Mouse liver phosphosites after 4 h AgRP neuron activation, with and without Npy

AgRP neurons in the hypothalamic arcuate nucleus are hunger-promoting cells that release AgRP, NPY and GABA, and they become active during fasting. Here mice carrying a transgene that lets AgRP neurons be switched on, and mice without it, all received the same 4 h stimulation, on either a normal or an Npy-deleted background. Phosphopeptides were then enriched from whole liver. The study links AgRP neuron activity, through NPY, to induction of liver autophagy and fatty acid oxidation.

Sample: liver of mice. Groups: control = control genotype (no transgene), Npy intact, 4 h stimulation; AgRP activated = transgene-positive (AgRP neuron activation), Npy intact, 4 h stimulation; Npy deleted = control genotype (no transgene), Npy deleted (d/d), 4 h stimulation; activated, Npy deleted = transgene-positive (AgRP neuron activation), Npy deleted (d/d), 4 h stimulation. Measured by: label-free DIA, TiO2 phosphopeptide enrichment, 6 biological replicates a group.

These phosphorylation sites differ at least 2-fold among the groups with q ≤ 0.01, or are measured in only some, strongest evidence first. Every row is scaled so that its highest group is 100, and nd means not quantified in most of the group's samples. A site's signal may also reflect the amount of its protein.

Matr3 S188 Matrin-3 [Q8K310]; control = 21, AgRP activated = 100, Npy deleted = 20, activated, Npy deleted = 27
Mapk14 Y182 Mitogen-activated protein kinase 14 [P47811]; control = 70, AgRP activated = 29, Npy deleted = 86, activated, Npy deleted = 100
Hmgn1 S7 Non-histone chromosomal protein HMG-14 [P18608]; control = 25, AgRP activated = 100, Npy deleted = 44, activated, Npy deleted = 49
Ark2n S66 Protein ARK2N [Q8BH50]; control = 37, AgRP activated = 100, Npy deleted = 41, activated, Npy deleted = 51
Nfib S264 Nuclear factor 1 B-type [P97863]; control = 93, AgRP activated = 36, Npy deleted = 100, activated, Npy deleted = 95
Zfr S1054 Zinc finger RNA-binding protein [O88532]; control = 41, AgRP activated = 100, Npy deleted = 46, activated, Npy deleted = 63
Zfyve1 S129 Zinc finger FYVE domain-containing protein 1 [Q810J8]; control = 53, AgRP activated = 100, Npy deleted = 43, activated, Npy deleted = 61
Trappc9 S953 Trafficking protein particle complex subunit 9 [Q3U0M1]; control = 52, AgRP activated = 100, Npy deleted = 45, activated, Npy deleted = 59
Cobll1 S897 Cordon-bleu protein-like 1 [Q3UMF0]; control = 56, AgRP activated = 100, Npy deleted = 53, activated, Npy deleted = 42
Ctnnd1 S920 Catenin delta-1 [P30999]; control = 52, AgRP activated = 100, Npy deleted = 56, activated, Npy deleted = 49
Prkag2 S65 5'-AMP-activated protein kinase subunit gamma-2 [Q91WG5]; control = 100, AgRP activated = 41, Npy deleted = 97, activated, Npy deleted = 84
Ubr5 S1543 E3 ubiquitin-protein ligase UBR5 [Q80TP3]; control = 39, AgRP activated = 100, Npy deleted = 46, activated, Npy deleted = 47

Most of the sites that differ peak in livers of AgRP-activated mice with Npy intact, including Matr3 S188, Hmgn1 S7, Ark2n S66, Zfr S1054 and Ubr5 S1543, and stay nearer control levels when Npy is deleted. The p38α activation-loop site Mapk14 Y182 and AMPK gamma-2 (Prkag2) S65 go the other way, lowest in the same group. A small number of sites out of several thousand pass the strict test for difference, so each single difference is modest evidence.